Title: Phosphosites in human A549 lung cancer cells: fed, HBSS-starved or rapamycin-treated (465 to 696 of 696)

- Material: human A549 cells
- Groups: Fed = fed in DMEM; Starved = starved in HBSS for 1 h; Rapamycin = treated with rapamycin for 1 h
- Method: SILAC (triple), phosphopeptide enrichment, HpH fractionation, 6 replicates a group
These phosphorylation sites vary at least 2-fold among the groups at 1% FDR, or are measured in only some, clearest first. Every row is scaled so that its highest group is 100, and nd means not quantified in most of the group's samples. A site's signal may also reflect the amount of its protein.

- Serine/threonine-protein kinase WNK1 (WNK1 S167) [Q9H4A3] | Fed = 57, Starved = 100, Rapamycin = 45
- Protein kinase C theta type (PRKCQ S323) [Q04759] | Fed = 41, Starved = 100, Rapamycin = 40
- Protein AHNAK2 (AHNAK2 S595) [Q8IVF2] | Fed = 46, Starved = 100, Rapamycin = 38
- Rho guanine nucleotide exchange factor 16 (ARHGEF16 S208) [Q5VV41] | Fed = 39, Starved = 100, Rapamycin = 29
- Apoptotic chromatin condensation inducer in the nucleus (ACIN1 S825) [Q9UKV3] | Fed = 53, Starved = 100, Rapamycin = 47
- U3 small nucleolar RNA-associated protein 14 homolog A (UTP14A S437) [Q9BVJ6] | Fed = 45, Starved = 100, Rapamycin = 45
- Drebrin-like protein (DBNL S269) [Q9UJU6] | Fed = 42, Starved = 100, Rapamycin = 38
- Protein NEDD1 (NEDD1 S397) [Q8NHV4] | Fed = 46, Starved = 100, Rapamycin = 40
- Ragulator complex protein LAMTOR1 (LAMTOR1 S42) [Q6IAA8] | Fed = 100, Starved = 47, Rapamycin = 86
- Inactive rhomboid protein 2 (RHBDF2 S90) [Q6PJF5] | Fed = 42, Starved = 100, Rapamycin = 38
- DnaJ homolog subfamily C member 9 (DNAJC9 S109) [Q8WXX5] | Fed = 40, Starved = 100, Rapamycin = 44
- MAP7 domain-containing protein 2 (MAP7D2 S290) [Q96T17] | Fed = 100, Starved = 46, Rapamycin = 83
- Tyrosine-protein kinase BAZ1B (BAZ1B S330) [Q9UIG0] | Fed = 100, Starved = 42, Rapamycin = 95
- Bromo adjacent homology domain-containing 1 protein (BAHD1 S180) [Q8TBE0] | Fed = 42, Starved = 79, Rapamycin = 100
- Chromosome-associated kinesin KIF4A (KIF4A S1038) [O95239] | Fed = 93, Starved = 43, Rapamycin = 100
- B-cell CLL/lymphoma 9-like protein (BCL9L S915) [Q86UU0] | Fed = 49, Starved = 100, Rapamycin = 47
- Septin-9 (SEPTIN9 S30) [Q9UHD8] | Fed = 46, Starved = 100, Rapamycin = 32
- Enhancer of mRNA-decapping protein 4 (EDC4 S6) [Q6P2E9] | Fed = 46, Starved = 100, Rapamycin = 48
- Mesoderm induction early response protein 2 (MIER2 S181) [Q8N344] | Fed = 100, Starved = 42, Rapamycin = 53
- Metastasis-associated protein MTA2 (MTA2 T534) [O94776] | Fed = 100, Starved = 46, Rapamycin = 96
- Telomere-associated protein RIF1 (RIF1 S1579) [Q5UIP0] | Fed = 48, Starved = 100, Rapamycin = 42
- DENN domain-containing protein 4C (DENND4C S1061) [Q5VZ89] | Fed = 24, Starved = 100, Rapamycin = 42
- Centrosomal protein of 131 kDa (CEP131 S78) [Q9UPN4] | Fed = 52, Starved = 100, Rapamycin = 49
- OCIA domain-containing protein 1 (OCIAD1 S116) [Q9NX40] | Fed = 100, Starved = 40, Rapamycin = 85
- Intraflagellar transport protein 43 homolog (IFT43 S78) [Q96FT9] | Fed = 49, Starved = 100, Rapamycin = 43
- Vascular endothelial zinc finger 1 (VEZF1 S197) [Q14119] | Fed = 82, Starved = 45, Rapamycin = 100
- Lamina-associated polypeptide 2, isoform alpha (TMPO S424) [P42166] | Fed = 93, Starved = 44, Rapamycin = 100
- Peptidyl-tRNA hydrolase 2, mitochondrial (PTRH2 S57) [Q9Y3E5] | Fed = 78, Starved = 49, Rapamycin = 100
- Plasmolipin (PLLP S9) [Q9Y342] | Fed = 43, Starved = 100, Rapamycin = 33
- RNA-binding protein NOB1 (NOB1 S352) [Q9ULX3] | Fed = 53, Starved = 100, Rapamycin = 39
- Proline-rich AKT1 substrate 1 (AKT1S1 S183) [Q96B36] | Fed = 100, Starved = 37, Rapamycin = 45
- Transcriptional coactivator YAP1 (YAP1 S61) [P46937] | Fed = 59, Starved = 100, Rapamycin = 49
- Protein scribble homolog (SCRIB S1353) [Q14160] | Fed = 36, Starved = 100, Rapamycin = 35
- Actin filament-associated protein 1-like 2 (AFAP1L2 S796) [Q8N4X5] | Fed = 56, Starved = 100, Rapamycin = 44
- Echinoderm microtubule-associated protein-like 3 (EML3 S176) [Q32P44] | Fed = 62, Starved = 100, Rapamycin = 48
- Nuclear receptor coactivator 3 (NCOA3 S857) [Q9Y6Q9] | Fed = 47, Starved = 100, Rapamycin = 43
- Epidermal growth factor receptor (EGFR S1166) [P00533] | Fed = 46, Starved = 100, Rapamycin = 43
- E3 ubiquitin-protein ligase ZNRF2 (ZNRF2 S82) [Q8NHG8] | Fed = 47, Starved = 100, Rapamycin = 47
- Exocyst complex component 4 (EXOC4 S32) [Q96A65] | Fed = 47, Starved = 100, Rapamycin = 49
- Serine/threonine-protein kinase tousled-like 1 (TLK1 S94) [Q9UKI8] | Fed = 100, Starved = 38, Rapamycin = 94
- Osteopontin (SPP1 S62) [P10451] | Fed = 100, Starved = 36, Rapamycin = 90
- General transcription factor 3C polypeptide 2 (GTF3C2 S132) [Q8WUA4] | Fed = 100, Starved = 46, Rapamycin = 93
- DNA replication factor Cdt1 (CDT1 S31) [Q9H211] | Fed = 100, Starved = 48, Rapamycin = 80
- Proliferation marker protein Ki-67 (MKI67 T1869) [P46013] | Fed = 98, Starved = 46, Rapamycin = 100
- Rho GTPase-activating protein 11A (ARHGAP11A T323) [Q6P4F7] | Fed = 100, Starved = 48, Rapamycin = 99
- Proliferation marker protein Ki-67 (MKI67 T2325) [P46013] | Fed = 100, Starved = 40, Rapamycin = 97
- BCAS3 microtubule associated cell migration factor (BCAS3 S886) [Q9H6U6] | Fed = 40, Starved = 100, Rapamycin = 41
- Myocardin-related transcription factor B (MRTFB S66) [Q9ULH7] | Fed = 36, Starved = 100, Rapamycin = 41
- Cell division cycle protein 23 homolog (CDC23 T562) [Q9UJX2] | Fed = 54, Starved = 100, Rapamycin = 49
- Myocardin-related transcription factor A (MRTFA S333) [Q969V6] | Fed = 43, Starved = 100, Rapamycin = 38
- TBC1 domain family member 22A (TBC1D22A S145) [Q8WUA7] | Fed = 49, Starved = 100, Rapamycin = 51
- E3 ubiquitin-protein ligase NEDD4 (NEDD4 S670) [P46934] | Fed = 48, Starved = 100, Rapamycin = 49
- Kinesin-like protein KIF18A (KIF18A T706) [Q8NI77] | Fed = 100, Starved = 49, Rapamycin = 92
- FYVE, RhoGEF and PH domain-containing protein 6 (FGD6 S231) [Q6ZV73] | Fed = 42, Starved = 100, Rapamycin = 38
- PPP2R1A-PPP2R2A-interacting phosphatase regulator 1 (PABIR1 S62) [Q96E09] | Fed = 46, Starved = 100, Rapamycin = 46
- Protein Shroom3 (SHROOM3 S1441) [Q8TF72] | Fed = 41, Starved = 100, Rapamycin = 36
- Ribosome quality control complex subunit TCF25 (TCF25 T106) [Q9BQ70] | Fed = 100, Starved = 45, Rapamycin = 77
- CD44 antigen (CD44 S697) [P16070] | Fed = 45, Starved = 100, Rapamycin = 43
- Neuroblast differentiation-associated protein AHNAK (AHNAK S4520) [Q09666] | Fed = 55, Starved = 100, Rapamycin = 40
- Ataxin-2-like protein (ATXN2L S335) [Q8WWM7] | Fed = 50, Starved = 100, Rapamycin = 49
- Hepatoma-derived growth factor (HDGF S107) [P51858] | Fed = 60, Starved = 100, Rapamycin = 47
- Disks large homolog 5 (DLG5 S1093) [Q8TDM6] | Fed = 38, Starved = 100, Rapamycin = 29
- Histone H1.4 (H1-4 T18) [P10412] | Fed = 100, Starved = 49, Rapamycin = 93
- La-related protein 1 (LARP1 S596) [Q6PKG0] | Fed = 46, Starved = 100, Rapamycin = 44
- Kinesin-like protein KIF18B (KIF18B S639) [Q86Y91] | Fed = 93, Starved = 47, Rapamycin = 100
- Cyclin-dependent kinase 13 (CDK13 S1054) [Q14004] | Fed = 50, Starved = 100, Rapamycin = 86
- Protein PRRC2C (PRRC2C S2143) [Q9Y520] | Fed = 86, Starved = 48, Rapamycin = 100
- CD2-associated protein (CD2AP S458) [Q9Y5K6] | Fed = 50, Starved = 100, Rapamycin = 44
- FACT complex subunit SPT16 (SUPT16H S982) [Q9Y5B9] | Fed = 100, Starved = 48, Rapamycin = 96
- Proliferation marker protein Ki-67 (MKI67 S1815) [P46013] | Fed = 99, Starved = 47, Rapamycin = 100
- Mitogen-activated protein kinase kinase kinase 2 (MAP3K2 S153) [Q9Y2U5] | Fed = 58, Starved = 100, Rapamycin = 47
- Mitochondrial fission factor (MFF S155) [Q9GZY8] | Fed = 49, Starved = 100, Rapamycin = 49
- B-cell CLL/lymphoma 9-like protein (BCL9L S116) [Q86UU0] | Fed = 46, Starved = 100, Rapamycin = 30
- Torsin-1A-interacting protein 1 (TOR1AIP1 T286) [Q5JTV8] | Fed = 100, Starved = 46, Rapamycin = 93
- WD repeat-containing protein 47 (WDR47 S312) [O94967] | Fed = 53, Starved = 100, Rapamycin = 48
- RNA-binding protein 34 (RBM34 S14) [P42696] | Fed = 100, Starved = 61, Rapamycin = 45
- B-cell lymphoma/leukemia 10 (BCL10 S138) [O95999] | Fed = 47, Starved = 100, Rapamycin = 54
- Neuroblast differentiation-associated protein AHNAK (AHNAK S1010) [Q09666] | Fed = 56, Starved = 100, Rapamycin = 43
- Bromodomain-containing protein 1 (BRD1 S814) [O95696] | Fed = 43, Starved = 72, Rapamycin = 100
- Protein LYRIC (MTDH T143) [Q86UE4] | Fed = 95, Starved = 44, Rapamycin = 100
- Proliferation marker protein Ki-67 (MKI67 S299) [P46013] | Fed = 100, Starved = 46, Rapamycin = 90
- Unconventional myosin-Ie (MYO1E S1002) [Q12965] | Fed = 58, Starved = 100, Rapamycin = 42
- FYVE, RhoGEF and PH domain-containing protein 6 (FGD6 S652) [Q6ZV73] | Fed = 31, Starved = 100, Rapamycin = 33
- Amphoterin-induced protein 2 (AMIGO2 S443) [Q86SJ2] | Fed = 49, Starved = 100, Rapamycin = 47
- 55 kDa erythrocyte membrane protein (MPP1 S110) [Q00013] | Fed = 47, Starved = 100, Rapamycin = 38
- Treacle protein (TCOF1 T1358) [Q13428] | Fed = 87, Starved = 49, Rapamycin = 100
- mRNA (2'-O-methyladenosine-N(6)-)-methyltransferase (PCIF1 S26) [Q9H4Z3] | Fed = 45, Starved = 100, Rapamycin = 50
- V-type immunoglobulin domain-containing suppressor of T-cell activation (VSIR S235) [Q9H7M9] | Fed = 49, Starved = 100, Rapamycin = 54
- Rho guanine nucleotide exchange factor 10 (ARHGEF10 S379) [O15013] | Fed = 52, Starved = 100, Rapamycin = 44
- Rho GTPase-activating protein 11A (ARHGAP11A S787) [Q6P4F7] | Fed = 57, Starved = 100, Rapamycin = 44
- Mitotic interactor and substrate of PLK1 (MISP S553) [Q8IVT2] | Fed = 48, Starved = 100, Rapamycin = 38
- Septin-9 (SEPTIN9 T49) [Q9UHD8] | Fed = 100, Starved = 46, Rapamycin = 90
- Mitogen-activated protein kinase kinase kinase 20 (MAP3K20 S633) [Q9NYL2] | Fed = 100, Starved = 42, Rapamycin = 97
- Microtubule cross-linking factor 1 (MTCL1 S1791) [Q9Y4B5] | Fed = 53, Starved = 100, Rapamycin = 47
- Transcription intermediary factor 1-alpha (TRIM24 S687) [O15164] | Fed = 100, Starved = 45, Rapamycin = 93
- DENN domain-containing protein 4C (DENND4C S1099) [Q5VZ89] | Fed = 55, Starved = 100, Rapamycin = 48
- 1-phosphatidylinositol 4,5-bisphosphate phosphodiesterase beta-3 (PLCB3 S537) [Q01970] | Fed = 42, Starved = 100, Rapamycin = 46
- AN1-type zinc finger protein 3 (ZFAND3 S129) [Q9H8U3] | Fed = 50, Starved = 100, Rapamycin = 48
- Inactive tyrosine-protein kinase PEAK1 (PEAK1 S826) [Q9H792] | Fed = 40, Starved = 100, Rapamycin = 33
- Eukaryotic elongation factor 2 kinase (EEF2K S445) [O00418] | Fed = 48, Starved = 100, Rapamycin = 58
- Proliferation marker protein Ki-67 (MKI67 T1017) [P46013] | Fed = 100, Starved = 47, Rapamycin = 93
- Annexin A1 (ANXA1 S34) [P04083] | Fed = 45, Starved = 100, Rapamycin = 44
- Cystine/glutamate transporter (SLC7A11 S26) [Q9UPY5] | Fed = 50, Starved = 100, Rapamycin = 45
- Cdc42 effector protein 3 (CDC42EP3 S89) [Q9UKI2] | Fed = 48, Starved = 100, Rapamycin = 55
- CLIP-associating protein 2 (CLASP2 S8) [O75122] | Fed = 48, Starved = 100, Rapamycin = 51
- Proteasome adapter and scaffold protein ECM29 (ECPAS S833) [Q5VYK3] | Fed = 45, Starved = 100, Rapamycin = 49
- Neuroblast differentiation-associated protein AHNAK (AHNAK S5589) [Q09666] | Fed = 47, Starved = 100, Rapamycin = 47
- N-alpha-acetyltransferase 38, NatC auxiliary subunit (NAA38 S18) [Q9BRA0] | Fed = 100, Starved = 48, Rapamycin = 80
- LIM domain kinase 1 (LIMK1 S298) [P53667] | Fed = 43, Starved = 100, Rapamycin = 40
- Lipid droplet-regulating VLDL assembly factor AUP1 (AUP1 T367) [Q9Y679] | Fed = 93, Starved = 46, Rapamycin = 100
- Protein ITPRID2 (ITPRID2 S737) [P28290] | Fed = 44, Starved = 100, Rapamycin = 38
- Myc proto-oncogene protein (MYC S77) [P01106] | Fed = 100, Starved = 48, Rapamycin = 76
- Phosphoglucomutase-1 (PGM1 S117) [P36871] | Fed = 34, Starved = 100, Rapamycin = 35
- Activated RNA polymerase II transcriptional coactivator p15 (SUB1 S17) [P53999] | Fed = 100, Starved = 42, Rapamycin = 81
- Transforming acidic coiled-coil-containing protein 3 (TACC3 S570) [Q9Y6A5] | Fed = 100, Starved = 47, Rapamycin = 94
- Exportin-1 (XPO1 S1055) [O14980] | Fed = 60, Starved = 100, Rapamycin = 48
- RNA-binding protein 14 (RBM14 S618) [Q96PK6] | Fed = 100, Starved = 70, Rapamycin = 43
- Uncharacterized protein KIAA1671 (KIAA1671 S1786) [Q9BY89] | Fed = 89, Starved = 50, Rapamycin = 100
- Lysine-rich nucleolar protein 1 (KNOP1 S265) [Q1ED39] | Fed = 89, Starved = 50, Rapamycin = 100
- Disintegrin and metalloproteinase domain-containing protein 17 (ADAM17 S791) [P78536] | Fed = 45, Starved = 100, Rapamycin = 39
- U3 small nucleolar RNA-associated protein 14 homolog A (UTP14A T541) [Q9BVJ6] | Fed = 100, Starved = 45, Rapamycin = 96
- Proteinase-activated receptor 2 (F2RL1 S376) [P55085] | Fed = 49, Starved = 100, Rapamycin = 48
- Sentrin-specific protease 2 (SENP2 S344) [Q9HC62] | Fed = 40, Starved = 100, Rapamycin = 45
- Eukaryotic translation initiation factor 4E-binding protein 2 (EIF4EBP2 T46) [Q13542] | Fed = 100, Starved = 42, Rapamycin = 65
- Bridge-like lipid transfer protein family member 3B (BLTP3B S774) [A0JNW5] | Fed = 51, Starved = 100, Rapamycin = 38
- Cyclin-dependent kinase 17 (CDK17 S146) [Q00537] | Fed = 55, Starved = 100, Rapamycin = 47
- Patatin-like phospholipase domain-containing protein 6 (PNPLA6 S420) [Q8IY17] | Fed = 48, Starved = 100, Rapamycin = 49
- E3 ubiquitin-protein ligase RNF8 (RNF8 S157) [O76064] | Fed = 45, Starved = 100, Rapamycin = 52
- Shugoshin 1 (SGO1 S507) [Q5FBB7] | Fed = 85, Starved = 49, Rapamycin = 100
- LIM and calponin homology domains-containing protein 1 (LIMCH1 S297) [Q9UPQ0] | Fed = 65, Starved = 100, Rapamycin = 46
- Integrin beta-1 (ITGB1 S785) [P05556] | Fed = 54, Starved = 100, Rapamycin = 43
- Ankyrin repeat domain-containing protein 11 (ANKRD11 S1792) [Q6UB99] | Fed = 48, Starved = 100, Rapamycin = 47
- Plakophilin-3 (PKP3 S314) [Q9Y446] | Fed = 52, Starved = 100, Rapamycin = 48
- Arginine/serine-rich protein PNISR (PNISR S313) [Q8TF01] | Fed = 100, Starved = 36, Rapamycin = 41
- Eukaryotic translation initiation factor 4E-binding protein 1 (EIF4EBP1 S83) [Q13541] | Fed = 45, Starved = 100, Rapamycin = 48
- Junctional adhesion molecule A (F11R S287) [Q9Y624] | Fed = 45, Starved = 100, Rapamycin = 51
- Ensconsin (MAP7 T673) [Q14244] | Fed = 99, Starved = 47, Rapamycin = 100
- Occludin (OCLN S370) [Q16625] | Fed = 61, Starved = 100, Rapamycin = 49
- Protein phosphatase Slingshot homolog 3 (SSH3 S9) [Q8TE77] | Fed = 61, Starved = 100, Rapamycin = 47
- Probable JmjC domain-containing histone demethylation protein 2C (JMJD1C S501) [Q15652] | Fed = 41, Starved = 93, Rapamycin = 100
- NGFI-A-binding protein 2 (NAB2 S171) [Q15742] | Fed = 49, Starved = 100, Rapamycin = 49
- Biorientation of chromosomes in cell division protein 1-like 1 (BOD1L1 S1077) [Q8NFC6] | Fed = 44, Starved = 100, Rapamycin = 49
- Osteopontin (SPP1 S310) [P10451] | Fed = 87, Starved = 43, Rapamycin = 100
- Protein TANC1 (TANC1 S67) [Q9C0D5] | Fed = 100, Starved = 46, Rapamycin = 90
- Zinc finger CCCH domain-containing protein 4 (ZC3H4 S904) [Q9UPT8] | Fed = 45, Starved = 100, Rapamycin = 95
- Nucleolar and spindle-associated protein 1 (NUSAP1 S352) [Q9BXS6] | Fed = 100, Starved = 42, Rapamycin = 85
- High affinity cAMP-specific and IBMX-insensitive 3',5'-cyclic phosphodiesterase 8A (PDE8A S59) [O60658] | Fed = 43, Starved = 100, Rapamycin = 45
- A-kinase anchor protein 13 (AKAP13 S2563) [Q12802] | Fed = 50, Starved = 100, Rapamycin = 44
- Solute carrier family 12 member 2 (SLC12A2 S77) [P55011] | Fed = 48, Starved = 100, Rapamycin = 41
- Protein phosphatase Slingshot homolog 3 (SSH3 S37) [Q8TE77] | Fed = 47, Starved = 100, Rapamycin = 40
- Leukocyte receptor cluster member 1 (LENG1 S59) [Q96BZ8] | Fed = 44, Starved = 100, Rapamycin = 44
- Coiled-coil domain-containing protein 92 (CCDC92 S211) [Q53HC0] | Fed = 47, Starved = 100, Rapamycin = 48
- Mitogen-activated protein kinase kinase kinase 20 (MAP3K20 S727) [Q9NYL2] | Fed = 100, Starved = 47, Rapamycin = 82
- Tumor protein D53 (TPD52L1 S149) [Q16890] | Fed = 52, Starved = 100, Rapamycin = 39
- 5'-AMP-activated protein kinase catalytic subunit alpha-2 (PRKAA2 S377) [P54646] | Fed = 100, Starved = 48, Rapamycin = 38
- Osteopontin (SPP1 S63) [P10451] | Fed = 100, Starved = 39, Rapamycin = 100
- TBC1 domain family member 22A (TBC1D22A S167) [Q8WUA7] | Fed = 50, Starved = 100, Rapamycin = 42
- Transcription factor E2F8 (E2F8 S413) [A0AVK6] | Fed = 47, Starved = 100, Rapamycin = 68
- RNA-binding protein 7 (RBM7 S136) [Q9Y580] | Fed = 44, Starved = 100, Rapamycin = 37
- Ras GTPase-activating protein nGAP (RASAL2 S16) [Q9UJF2] | Fed = 62, Starved = 100, Rapamycin = 49
- Protein Shroom3 (SHROOM3 S677) [Q8TF72] | Fed = 47, Starved = 100, Rapamycin = 43
- Biorientation of chromosomes in cell division protein 1-like 1 (BOD1L1 S635) [Q8NFC6] | Fed = 53, Starved = 100, Rapamycin = 46
- Proliferation marker protein Ki-67 (MKI67 T1503) [P46013] | Fed = 100, Starved = 47, Rapamycin = 94
- Centrosomal protein of 170 kDa (CEP170 S881) [Q5SW79] | Fed = 56, Starved = 100, Rapamycin = 46
- Eukaryotic translation initiation factor 4B (EIF4B S497) [P23588] | Fed = 50, Starved = 100, Rapamycin = 43
- TBC1 domain family member 22B (TBC1D22B S154) [Q9NU19] | Fed = 49, Starved = 100, Rapamycin = 46
- Eukaryotic translation initiation factor 3 subunit A (EIF3A S584) [Q14152] | Fed = 100, Starved = 56, Rapamycin = 46
- Nucleus accumbens-associated protein 1 (NACC1 S145) [Q96RE7] | Fed = 100, Starved = 53, Rapamycin = 49
- FYVE, RhoGEF and PH domain-containing protein 6 (FGD6 S1197) [Q6ZV73] | Fed = 54, Starved = 100, Rapamycin = 50
- R3H domain-containing protein 1 (R3HDM1 S282) [Q15032] | Fed = 46, Starved = 100, Rapamycin = 45
- Cyclin-dependent kinase 16 (CDK16 S119) [Q00536] | Fed = 60, Starved = 100, Rapamycin = 49
- NAD kinase (NADK S48) [O95544] | Fed = 53, Starved = 100, Rapamycin = 49
- Protein transport protein Sec16A (SEC16A S1327) [O15027] | Fed = 50, Starved = 100, Rapamycin = 47
- Protein NDRG1 (NDRG1 S2) [Q92597] | Fed = 50, Starved = 100, Rapamycin = 49
- Uncharacterized protein KIAA1671 (KIAA1671 S774) [Q9BY89] | Fed = 55, Starved = 100, Rapamycin = 47
- Tumor protein D54 (TPD52L2 S166) [O43399] | Fed = 53, Starved = 100, Rapamycin = 49
- Transcription elongation factor A protein-like 3 (TCEAL3 S121) [Q969E4] | Fed = 51, Starved = 100, Rapamycin = 47
- Lysine-specific demethylase 3B (KDM3B S798) [Q7LBC6] | Fed = 46, Starved = 100, Rapamycin = 36
- H(+)/Cl(-) exchange transporter 7 (CLCN7 S9) [P51798] | Fed = 52, Starved = 46, Rapamycin = 100
- Arf-GAP with SH3 domain, ANK repeat and PH domain-containing protein 1 (ASAP1 S1041) [Q9ULH1] | Fed = 50, Starved = 100, Rapamycin = 50
- Rho GTPase-activating protein 21 (ARHGAP21 S1713) [Q5T5U3] | Fed = 61, Starved = 100, Rapamycin = 45
- Serine/threonine-protein kinase tousled-like 1 (TLK1 S105) [Q9UKI8] | Fed = 100, Starved = 41, Rapamycin = 79
- Transcription factor JunB (JUNB S259) [P17275] | Fed = 100, Starved = 50, Rapamycin = 47
- Microtubule-associated tumor suppressor 1 (MTUS1 S1203) [Q9ULD2] | Fed = 44, Starved = 100, Rapamycin = 52
- SUN domain-containing protein 1 (SUN1 S138) [O94901] | Fed = 95, Starved = 50, Rapamycin = 100
- Tyrosine-protein kinase ABL2 (ABL2 S671) [P42684] | Fed = 49, Starved = 100, Rapamycin = 39
- Non-histone chromosomal protein HMG-14 (HMGN1 S7) [P05114] | Fed = 46, Starved = 100, Rapamycin = 56
- LIM and SH3 domain protein 1 (LASP1 T68) [Q14847] | Fed = 99, Starved = 44, Rapamycin = 100
- Transcription factor MafG (MAFG S124) [O15525] | Fed = 89, Starved = 50, Rapamycin = 100
- Integrin beta-4 (ITGB4 S1454) [P16144] | Fed = 93, Starved = 46, Rapamycin = 100
- WASH complex subunit 2A (WASHC2A S909) [Q641Q2] | Fed = 45, Starved = 100, Rapamycin = 48
- LIM and SH3 domain protein 1 (LASP1 S61) [Q14847] | Fed = 50, Starved = 100, Rapamycin = 54
- Osteopontin (SPP1 S254) [P10451] | Fed = 94, Starved = 41, Rapamycin = 100
- Reticulon-4 (RTN4 S107) [Q9NQC3] | Fed = 49, Starved = 100, Rapamycin = 64
- NFATC2-interacting protein (NFATC2IP S173) [Q8NCF5] | Fed = 78, Starved = 100, Rapamycin = 50
- Tensin-2 (TNS2 S648) [Q63HR2] | Fed = 46, Starved = 100, Rapamycin = 41
- Small ribosomal subunit protein eS6 (RPS6 S242) [P62753] | Fed = 100, Starved = 47, Rapamycin = 60
- Disks large-associated protein 4 (DLGAP4 S973) [Q9Y2H0] | Fed = 50, Starved = 100, Rapamycin = 51
- Splicing factor, suppressor of white-apricot homolog (SFSWAP S889) [Q12872] | Fed = 100, Starved = 45, Rapamycin = 86
- Osteopontin (SPP1 S195) [P10451] | Fed = 98, Starved = 41, Rapamycin = 100
- Nucleolar and spindle-associated protein 1 (NUSAP1 T349) [Q9BXS6] | Fed = 98, Starved = 49, Rapamycin = 100
- Protein ITPRID2 (ITPRID2 S276) [P28290] | Fed = 64, Starved = 100, Rapamycin = 46
- Triple functional domain protein (TRIO S1745) [O75962] | Fed = 69, Starved = 100, Rapamycin = 47
- Uncharacterized protein KIAA1671 (KIAA1671 S1744) [Q9BY89] | Fed = 89, Starved = 48, Rapamycin = 100
- Disks large homolog 5 (DLG5 S932) [Q8TDM6] | Fed = 45, Starved = 100, Rapamycin = 47
- Protein PRRC2A (PRRC2A S1386) [P48634] | Fed = 100, Starved = 49, Rapamycin = 80
- T-box transcription factor TBX18 (TBX18 S117) [O95935] | Fed = 100, Starved = 49, Rapamycin = 55
- Microtubule cross-linking factor 1 (MTCL1 S1385) [Q9Y4B5] | Fed = 66, Starved = 100, Rapamycin = 47
- Sister chromatid cohesion protein PDS5 homolog B (PDS5B T1370) [Q9NTI5] | Fed = 100, Starved = 47, Rapamycin = 64
- FYVE, RhoGEF and PH domain-containing protein 6 (FGD6 S692) [Q6ZV73] | Fed = 55, Starved = 100, Rapamycin = 48
- Uracil-DNA glycosylase (UNG S64) [P13051] | Fed = 62, Starved = 100, Rapamycin = 50
- TBC1 domain family member 9B (TBC1D9B S411) [Q66K14] | Fed = 43, Starved = 100, Rapamycin = 55
- Ribosomal protein S6 kinase alpha-4 (RPS6KA4 S343) [O75676] | Fed = 49, Starved = 100, Rapamycin = 54
- Serine/arginine repetitive matrix protein 2 (SRRM2 S1474) [Q9UQ35] | Fed = 100, Starved = 47, Rapamycin = 76
- Trifunctional purine biosynthetic protein adenosine-3 (GART S802) [P22102] | Fed = 48, Starved = 100, Rapamycin = 49
- WAS/WASL-interacting protein family member 2 (WIPF2 S385) [Q8TF74] | Fed = 65, Starved = 100, Rapamycin = 49
- SH2 domain-containing protein 4A (SH2D4A S315) [Q9H788] | Fed = 48, Starved = 100, Rapamycin = 52
- Junctional cadherin 5-associated protein (JCAD S1281) [Q9P266] | Fed = 53, Starved = 100, Rapamycin = 48
- Peroxiredoxin-6 (PRDX6 T44) [P30041] | Fed = 64, Starved = 100, Rapamycin = 43
- Transcription elongation factor A protein 1 (TCEA1 S81) [P23193] | Fed = 53, Starved = 100, Rapamycin = 49
- TATA element modulatory factor (TMF1 S160) [P82094] | Fed = 47, Starved = 100, Rapamycin = 70
- 1-phosphatidylinositol 4,5-bisphosphate phosphodiesterase eta-1 (PLCH1 S963) [Q4KWH8] | Fed = 51, Starved = 100, Rapamycin = 47
- Mitogen-activated protein kinase 1 (MAPK1 Y187) [P28482] | Fed = 50, Starved = 100, Rapamycin = 52
- Myelin basic protein (MBP S26) [P02686] | Fed = 44, Starved = 100, Rapamycin = 56
- Osteopontin (SPP1 S303) [P10451] | Fed = 93, Starved = 47, Rapamycin = 100
- Insulin receptor substrate 1 (IRS1 S374) [P35568] | Fed = 48, Starved = 100, Rapamycin = 52
- Bromodomain adjacent to zinc finger domain protein 2A (BAZ2A S500) [Q9UIF9] | Fed = 100, Starved = 51, Rapamycin = 46
- Disintegrin and metalloproteinase domain-containing protein 9 (ADAM9 S752) [Q13443] | Fed = 49, Starved = 100, Rapamycin = 49
- Transcription factor 7-like 2 (TCF7L2 S177) [Q9NQB0] | Fed = 83, Starved = 46, Rapamycin = 100
- MARCKS-related protein (MARCKSL1 S101) [P49006] | Fed = 52, Starved = 100, Rapamycin = 49
- Forkhead box protein K1 (FOXK1 S416) [P85037] | Fed = 49, Starved = 100, Rapamycin = 64
- Neurobeachin-like protein 2 (NBEAL2 S2739) [Q6ZNJ1] | Fed = 62, Starved = 100, Rapamycin = 49